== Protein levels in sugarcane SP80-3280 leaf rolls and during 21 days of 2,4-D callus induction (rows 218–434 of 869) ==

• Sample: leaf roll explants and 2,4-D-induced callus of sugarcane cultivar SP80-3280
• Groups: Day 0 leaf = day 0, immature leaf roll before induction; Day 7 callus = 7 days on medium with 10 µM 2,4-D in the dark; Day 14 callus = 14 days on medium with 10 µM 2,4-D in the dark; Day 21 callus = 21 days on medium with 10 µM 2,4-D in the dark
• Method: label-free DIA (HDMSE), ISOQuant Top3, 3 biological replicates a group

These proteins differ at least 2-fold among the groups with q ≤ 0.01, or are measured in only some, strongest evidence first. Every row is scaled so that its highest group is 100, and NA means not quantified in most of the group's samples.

id,description,Day 0 leaf,Day 7 callus,Day 14 callus,Day 21 callus
Sspon.05G0000820-1A,"pyruvate kinase, cytosolic isozyme",26,95,100,60
Sspon.01G0049600-1P,starch phosphorylase1,100,62,69,21
Sspon.02G0018440-2B,protein SRC2 homolog,20,90,100,60
Sspon.04G0025740-1B,copper transport protein ATX1-like isoform X2,23,12,44,100
Sspon.04G0008040-9P,phenylalanine ammonia-lyase,100,32,31,19
Sspon.08G0000430-2B,delta(24)-sterol reductase-like,100,37,19,40
Sspon.01G0025740-2B,Costars family protein,100,29,37,17
Sspon.02G0006060-2B,beta-amylase,100,50,15,NA
Sspon.01G0009770-1A,probable nucleolar protein 5-2,24,63,80,100
Sspon.02G0034520-1B,cell wall protein IFF6-like,17,56,74,100
Sspon.08G0001270-3C,endoplasmin homolog,100,73,26,NA
Sspon.04G0014600-1A,"citrate synthase, glyoxysomal-like",25,99,100,90
Sspon.04G0018480-1A,splicing factor 3B subunit 1,18,81,87,100
Sspon.02G0032530-1A,"ATPase 11, plasma membrane-type",20,39,65,100
Sspon.01G0030710-2P,Cytochrome b-c1 complex subunit 7,100,67,51,17
Sspon.02G0029860-2B,serine hydroxymethyltransferase 4-like,72,100,57,21
Sspon.06G0021350-1B,glutamate decarboxylase-like isoform X1,100,24,17,18
Sspon.01G0006300-2B,"glucan endo-1,3-beta-glucosidase 3",100,49,23,31
Sspon.05G0001060-1A,"chlorophyll a-b binding protein CP24 10B, chloroplastic",100,25,17,NA
Sspon.02G0022200-2B,40S ribosomal protein S12,14,74,100,62
Sspon.02G0017180-2C,pyrophosphate--fructose 6-phosphate 1-phosphotransferase subunit alpha-like,16,100,75,56
Sspon.02G0057750-1D,60S ribosomal protein L10a,100,NA,NA,16
Sspon.04G0008320-1A,RAN GTPase-activating protein 2,100,21,23,NA
Sspon.01G0036320-1B,allene oxide synthase 2,19,43,100,98
Sspon.06G0001930-1A,"phenylalanine--tRNA ligase beta subunit, cytoplasmic",19,45,58,100
Sspon.03G0029220-1B,VAMP-like protein YKT61,100,86,90,26
Sspon.04G0017360-1A,"glyceraldehyde-3-phosphate dehydrogenase, cytosolic",25,31,79,100
Sspon.07G0012320-1A,phospholipase A1-II 7-like,23,56,100,54
Sspon.06G0014650-3D,putative alpha-mannosidase,100,59,33,16
Sspon.03G0029670-1B,"fructose-bisphosphate aldolase, cytoplasmic isozyme",9,100,46,55
Sspon.04G0004750-2B,aspartyl protease family protein At5g10770-like,100,44,26,14
Sspon.03G0040520-1C,"polyphenol oxidase, chloroplastic",NA,22,90,100
Sspon.08G0024390-1B,proteasome subunit beta type-7-A-like,100,73,64,15
Sspon.05G0000740-1A,protochlorophyllide reductase,100,18,13,12
Sspon.06G0002600-1P,proteasome subunit beta type-1,100,32,20,24
Sspon.03G0009080-3C,Glutamate synthase 1,25,96,100,95
Sspon.08G0024680-2P,chitinase,NA,22,47,100
Sspon.05G0018310-3C,"fructose-bisphosphate aldolase, chloroplastic",100,27,26,23
Sspon.05G0018140-1A,Dirigent protein 21,100,46,35,26
Sspon.05G0013240-1A,3-oxoacyl-[acyl-carrier-protein] reductase 4-like,100,73,40,20
Sspon.04G0013460-1T,cinnamoyl-CoA reductase 1,20,31,62,100
Sspon.03G0030050-1B,NADH--cytochrome b5 reductase 1,24,100,80,59
Sspon.03G0016680-2B,mitochondrial import receptor subunit TOM40-1,23,100,100,87
Sspon.04G0004700-2B,transmembrane 9 superfamily member 12-like,29,17,54,100
Sspon.05G0016310-1A,xylanase inhibitor protein 1-like,NA,31,100,69
Sspon.01G0008160-1A,"acetate/butyrate--CoA ligase AAE7, peroxisomal-like",25,100,81,59
Sspon.05G0018310-2B,"fructose-bisphosphate aldolase, chloroplastic",100,21,21,NA
Sspon.08G0013970-1A,caffeoyl-CoA 3-O-methyltransferase 1,100,64,34,15
Sspon.01G0018700-1A,Cell division control protein 48 homolog D,26,85,79,100
Sspon.01G0028910-1A,"glucose-6-phosphate isomerase, cytosolic",26,68,100,98
Sspon.01G0005150-1A,inositol-3-phosphate synthase,100,8,NA,NA
Sspon.04G0018470-1A,eukaryotic initiation factor 4A,100,30,39,25
Sspon.06G0005670-1A,NADP-dependent glyceraldehyde-3-phosphate dehydrogenase,25,87,100,74
Sspon.07G0012330-1A,peroxidase,19,46,75,100
Sspon.04G0013460-1P,cinnamoyl-CoA reductase 1,21,75,79,100
Sspon.03G0015030-1A,peroxidase 1-like,100,30,28,57
Sspon.04G0013020-1A,Peroxisomal fatty acid beta-oxidation multifunctional protein,28,92,90,100
Sspon.03G0042160-1C,SKP1-like protein 1,100,59,40,22
Sspon.02G0018980-1A,"28 kDa ribonucleoprotein, chloroplastic-like",100,32,20,30
Sspon.08G0003190-4D,Oryzain alpha chain,11,20,86,100
Sspon.04G0003970-1A,"dihydropyrimidine dehydrogenase (NADP(+)), chloroplastic",24,39,60,100
Sspon.07G0020330-1A,phosphoribosylamine--glycine ligase-like isoform X1,23,65,100,56
Sspon.06G0011250-1A,tyrosyl-tRNA synthetase,24,53,65,100
Sspon.01G0009300-1A,Sucrose synthase 3,100,28,22,34
Sspon.07G0030850-1C,soluble inorganic pyrophosphatase-like,100,79,24,17
Sspon.05G0006450-1A,unnamed protein product,100,31,29,21
Sspon.03G0022530-1A,glutaminyl-tRNA synthetase,28,74,86,100
Sspon.02G0019440-1A,aquaporin PIP2-1,100,49,32,25
Sspon.08G0021760-1B,pyrophosphate--fructose 6-phosphate 1-phosphotransferase subunit beta,51,100,59,21
Sspon.02G0004760-2B,Insulin-degrading enzyme-like 1 peroxisomal,27,83,100,86
Sspon.03G0017970-1A,40S ribosomal protein S5,73,28,100,42
Sspon.04G0003150-1A,PLAT domain-containing protein 3-like,100,54,33,25
Sspon.01G0003310-1A,"1,2-dihydroxy-3-keto-5-methylthiopentene dioxygenase 2",7,100,53,22
Sspon.01G0028210-1A,probable histone H2A variant 3,100,65,53,14
Sspon.04G0001610-2C,"leucine aminopeptidase 2, chloroplastic",93,30,44,100
Sspon.08G0013440-3D,pyrophosphate-energized vacuolar membrane proton pump,22,58,46,100
Sspon.02G0003710-1A,UDP-arabinopyranose mutase 3,100,27,38,69
Sspon.04G0013260-2B,plasma membrane-associated cation-binding protein 1,100,18,NA,NA
Sspon.01G0040760-2C,cysteine proteinase inhibitor 8-like,24,82,100,91
Sspon.01G0013360-6P,probable glutathione S-transferase GSTU6,15,89,100,45
Sspon.08G0020400-2C,ATP/GTP-binding protein family,18,75,95,100
Sspon.02G0034090-1B,40S ribosomal protein S3-1,23,100,87,64
Sspon.04G0008380-3D,DExH-box ATP-dependent RNA helicase DExH17,100,16,26,NA
Sspon.03G0004220-1A,cysteine proteinase inhibitor,24,62,100,85
Sspon.05G0018120-2C,dirigent protein 22-like,100,23,NA,NA
Sspon.01G0000250-1A,cortical cell-delineating protein precursor,100,41,30,23
Sspon.01G0022000-1A,Peroxidase 56,16,54,100,92
Sspon.05G0002590-2C,UDP-N-acetylglucosamine diphosphorylase 2,100,33,35,20
Sspon.03G0016650-1A,"pyruvate kinase, cytosolic isozyme",27,76,78,100
Sspon.05G0030840-1C,peroxisomal (S)-2-hydroxy-acid oxidase GLO3,25,62,100,94
Sspon.05G0033160-1C,60S acidic ribosomal protein P2A,23,40,69,100
Sspon.02G0012840-1P,"phosphoribosylaminoimidazole-succinocarboxamide synthase, chloroplastic",17,34,45,100
Sspon.01G0016990-1A,40S ribosomal protein S7,100,41,26,36
Sspon.01G0020890-1A,membrane steroid-binding protein 1-like,100,52,29,27
Sspon.04G0005750-4D,60S ribosomal protein L12-1,31,100,94,61
Sspon.07G0015750-2C,subtilisin-chymotrypsin inhibitor-2B,100,45,20,17
Sspon.07G0012580-1A,60S ribosomal protein L18,100,NA,NA,25
Sspon.03G0009900-2B,V-type proton ATPase subunit E-like,100,73,52,31
Sspon.06G0001460-1A,,100,56,27,23
Sspon.06G0003280-1P,Ankyrin repeat domain-containing protein 2A-like,27,100,82,94
Sspon.04G0001370-3D,pyrophosphate-energized vacuolar membrane proton pump-like,21,41,72,100
Sspon.05G0020680-3P,probable apyrase 3,100,55,38,27
Sspon.04G0011740-1A,acetolactate synthase,27,99,100,86
Sspon.05G0030020-3D,stem-specific protein TSJT1-like,60,100,44,23
Sspon.07G0016560-2C,stem-specific protein TSJT1-like,28,100,86,86
Sspon.02G0019880-2B,photosystem I reaction center subunit IV A,100,22,NA,NA
Sspon.01G0021320-1T,"heat shock 70 kDa protein, mitochondrial-like",28,65,72,100
Sspon.07G0008410-1A,chitinase 2-like,12,33,28,100
Sspon.02G0019300-1A,trans-cinnamate 4-monooxygenase,27,100,86,64
Sspon.07G0031390-2D,PLASMODESMATA CALLOSE-BINDING PROTEIN 2,100,40,28,14
Sspon.03G0015030-2P,Peroxidase 1-like,31,54,57,100
Sspon.02G0031860-3C,methionine synthase,96,100,63,22
Sspon.03G0029970-1B,vegetative incompatibility protein HET-E-1-like,30,100,99,83
Sspon.08G0004240-1A,haloacid dehalogenase-like hydrolase domain-containing protein 3,21,83,99,100
Sspon.02G0004830-1A,polygalacturonase inhibitor 1,26,83,90,100
Sspon.07G0011360-1P,Stem 28 kDa glycoprotein precursor,100,56,47,26
Sspon.06G0008030-1A,aspartyl protease family protein At5g10770-like,100,37,23,NA
Sspon.02G0034720-2C,importin-5 isoform X2,30,89,96,100
Sspon.01G0024520-1P,5-methyltetrahydropteroyltriglutamate--homocysteine methyltransferase 1,100,56,42,32
Sspon.01G0012730-1A,probable indole-3-acetic acid-amido synthetase GH3.8,NA,28,58,100
Sspon.04G0017080-3C,probable 4-coumarate--CoA ligase 3,100,60,39,18
Sspon.04G0012290-3C,"fructose-bisphosphate aldolase 1, cytoplasmic",33,75,100,89
Sspon.04G0008350-1A,RAN GTPase-activating protein 2,100,69,69,20
Sspon.05G0021990-1B,"glutamine synthetase, chloroplastic",28,52,100,100
Sspon.06G0005440-1A,"D-3-phosphoglycerate dehydrogenase 2, chloroplastic",100,33,33,22
Sspon.07G0018110-4D,probable chalcone--flavonone isomerase 3,100,41,39,21
Sspon.06G0012470-1A,"succinate dehydrogenase [ubiquinone] iron-sulfur subunit 1, mitochondrial isoform X1",30,58,79,100
Sspon.07G0006650-1A,universal stress protein PHOS32-like,58,100,52,21
Sspon.01G0007630-2C,tubulin alpha-2 chain,100,73,65,21
Sspon.06G0004300-2D,"monodehydroascorbate reductase 4, cytosolic",27,100,76,48
Sspon.01G0001680-1A,"ADP,ATP carrier protein 1, mitochondrial-like",100,30,27,41
Sspon.02G0000970-2B,Alpha-galactosidase 3,100,36,28,20
Sspon.05G0010450-3C,NAD(P)-linked oxidoreductase superfamily protein,NA,100,69,32
Sspon.07G0016410-1A,"Photosynthetic NDH subunit of lumenal location 5, chloroplastic",100,26,NA,NA
Sspon.07G0013110-1A,glutathione S-transferase 4-like,26,52,64,100
Sspon.08G0003790-3C,putative alpha-glucosidase,17,24,62,100
Sspon.05G0036980-1D,V-type proton ATPase subunit D,100,60,46,28
Sspon.01G0019000-2B,"3-ketoacyl-CoA thiolase 2, peroxisomal-like",100,34,14,NA
Sspon.03G0006720-1A,hexokinase-6,100,30,24,22
Sspon.01G0006450-1A,Small nuclear ribonucleoprotein SmD3b-like,100,67,42,25
Sspon.08G0021490-1B,asparagine synthetase [glutamine-hydrolyzing] 2,28,65,86,100
Sspon.08G0016550-1P,probable aldo-keto reductase 2,31,89,100,100
Sspon.05G0016910-1A,"chlorophyll a-b binding protein CP26, chloroplastic",100,36,27,NA
Sspon.04G0002730-3D,"ferredoxin--nitrite reductase, chloroplastic",NA,100,62,24
Sspon.06G0024440-1B,probable calcium-binding protein CML7,100,51,36,30
Sspon.01G0014350-1P,probable histone H2AXb,100,80,57,22
Sspon.07G0018380-1A,stress-response A/B barrel domain-containing protein At5g22580-like,100,66,22,21
Sspon.06G0003790-1P,RHOMBOID-like protein 2,100,46,27,23
Sspon.02G0053370-2D,methyl-CpG-binding domain-containing protein 11-like,100,45,39,35
Sspon.01G0011400-1A,"Phospho-2-dehydro-3-deoxyheptonate aldolase 1, chloroplastic",100,38,27,27
Sspon.07G0002150-1A,dnaJ homolog subfamily B member 4-like,100,40,29,26
Sspon.07G0004160-3D,non-symbiotic hemoglobin-like isoform X2,NA,100,77,35
Sspon.06G0001370-1A,fasciclin-like arabinogalactan protein 7,100,53,31,40
Sspon.04G0020900-1A,L-lactate dehydrogenase,30,81,100,76
Sspon.01G0037570-1B,methyl-CpG-binding domain-containing protein 11,100,45,45,21
Sspon.06G0011870-1A,tryptophan synthase beta chain 1,23,63,99,100
Sspon.07G0011900-1A,"transketolase, chloroplastic",43,100,93,33
Sspon.05G0014650-1P,"bifunctional L-3-cyanoalanine synthase/cysteine synthase 2, mitochondrial",37,62,75,100
Sspon.01G0031190-1P,leucine aminopeptidase,21,28,39,100
Sspon.02G0016540-1A,ras-related protein RABA1f,100,55,37,30
Sspon.05G0022470-1B,beta-D-xylosidase 4,100,52,46,30
Sspon.06G0019020-3C,"glucan endo-1,3-beta-glucosidase-like",28,100,93,99
Sspon.04G0008600-1A,"acetolactate synthase small subunit 2, chloroplastic",25,39,55,100
Sspon.02G0025580-3C,probable aldo-keto reductase 3,24,45,86,100
Sspon.01G0010500-1A,peroxidase 2,NA,16,69,100
Sspon.02G0020140-1A,"Granule-bound starch synthase 1b, chloroplastic/amyloplastic",100,25,36,56
Sspon.05G0010500-1A,glutamate decarboxylase,100,36,24,47
Sspon.07G0032980-1P,peroxidase 2-like,26,87,99,100
Sspon.08G0030160-1D,putative transcription factor Hap3/NF-YB family,100,71,36,95
Sspon.07G0013790-1A,aspartic proteinase,100,28,24,44
Sspon.01G0019170-3C,nucleolin 2-like,35,84,89,100
Sspon.06G0009750-1A,"polyphenol oxidase I, chloroplastic-like",100,57,38,31
Sspon.01G0028570-1A,aspartate-semialdehyde dehydrogenase,30,76,100,82
Sspon.01G0013420-2B,"glutathione S-transferase L2, chloroplastic-like",20,58,100,90
Sspon.06G0007590-1T,"glucose-1-phosphate adenylyltransferase small subunit, chloroplastic/amyloplastic",100,45,31,37
Sspon.06G0009700-1A,Nucleolin 1,31,65,75,100
Sspon.04G0021150-1A,SKP1-like protein 1,25,56,67,100
Sspon.02G0007310-1A,Nucleoside diphosphate kinase 1,17,63,100,45
Sspon.01G0029890-1A,fasciclin-like arabinogalactan protein 16,100,28,44,74
Sspon.05G0000480-1A,phosphomannomutase,24,30,51,100
Sspon.04G0018980-1A,"Probable ATP synthase 24 kDa subunit, mitochondrial",100,52,44,27
Sspon.03G0004650-1A,"alpha-glucan phosphorylase, H isozyme",100,46,41,32
Sspon.07G0026880-3D,UDP-glucosyltransferase UGT13248-like,27,81,89,100
Sspon.01G0014160-1A,expansin-B3,24,100,89,79
Sspon.06G0009190-2P,protein ECERIFERUM 26-like,100,36,23,NA
Sspon.02G0006030-3C,probable histone H2A.2,100,49,42,32
Sspon.03G0022180-1P,eukaryotic translation initiation factor 3 subunit M-like,35,100,97,97
Sspon.01G0021090-1A,monocopper oxidase-like protein SKU5,100,31,NA,NA
Sspon.02G0012680-1A,peroxidase 17,25,45,74,100
Sspon.04G0021450-1B,DEAD-box ATP-dependent RNA helicase 34,33,100,86,54
Sspon.05G0025490-2C,"probable plastid-lipid-associated protein 2, chloroplastic",100,44,34,26
Sspon.02G0047360-2D,GDSL esterase/lipase,100,40,41,26
Sspon.04G0011260-2B,"acetyl-coenzyme A synthetase, chloroplastic/glyoxysomal-like",48,100,58,30
Sspon.05G0005760-3D,expansin-B15-like isoform X2,NA,31,72,100
Sspon.04G0000920-1A,"glutathione reductase, cytosolic",35,100,99,77
Sspon.03G0015810-1A,heat shock cognate 70 kDa protein,42,47,31,100
Sspon.07G0004610-1A,"sulfite reductase [ferredoxin], chloroplastic",39,100,68,26
Sspon.08G0022540-3D,sucrose synthase 1,34,67,83,100
Sspon.01G0048350-1B,predicted protein,100,57,38,31
Sspon.03G0019550-1A,Bowman-Birk type wound-induced proteinase inhibitor WIP1-like,NA,100,NA,26
Sspon.08G0003220-3D,malonyl-CoA:anthocyanidin 5-O-glucoside-6''-O-malonyltransferase,NA,100,88,27
Sspon.01G0026830-1A,probable inactive receptor kinase RLK902,100,42,35,32
Sspon.04G0021790-1B,"glutathione reductase, cytosolic",33,68,100,88
Sspon.08G0013210-1A,probable polygalacturonase,75,100,61,29
Sspon.04G0010990-2B,glyoxylate/succinic semialdehyde reductase 1,100,46,37,37
Sspon.01G0035440-1B,NADH dehydrogenase [ubiquinone] 1 alpha subcomplex subunit 13-B,100,49,48,22
Sspon.03G0001350-2B,Fructokinase-1,28,78,100,79
Sspon.01G0008190-1A,"argininosuccinate lyase, chloroplastic",30,100,92,83
Sspon.04G0018960-1A,"probable ATP synthase 24 kDa subunit, mitochondrial",100,66,45,26
Sspon.08G0014060-2B,protein disulfide isomerase-like 1-5,35,35,76,100
Sspon.01G0045230-1B,tubulin beta-3 chain,100,54,78,31
Sspon.01G0008890-2B,"2,3-bisphosphoglycerate-independent phosphoglycerate mutase-like",46,100,76,24
Sspon.05G0006570-4D,elicitor-responsive protein 3,NA,20,96,100
Sspon.08G0006670-1A,3-hydroxyisobutyryl-CoA hydrolase-like protein 3 mitochondrial,21,55,100,85
Sspon.01G0051400-1C,guanine-nucleotide-exchange protein,NA,24,51,100
Sspon.03G0015850-2P,S-adenosylmethionine synthase 1,100,92,44,35
Sspon.08G0011680-1A,peroxisomal multifunctional enzyme type 2,100,77,70,29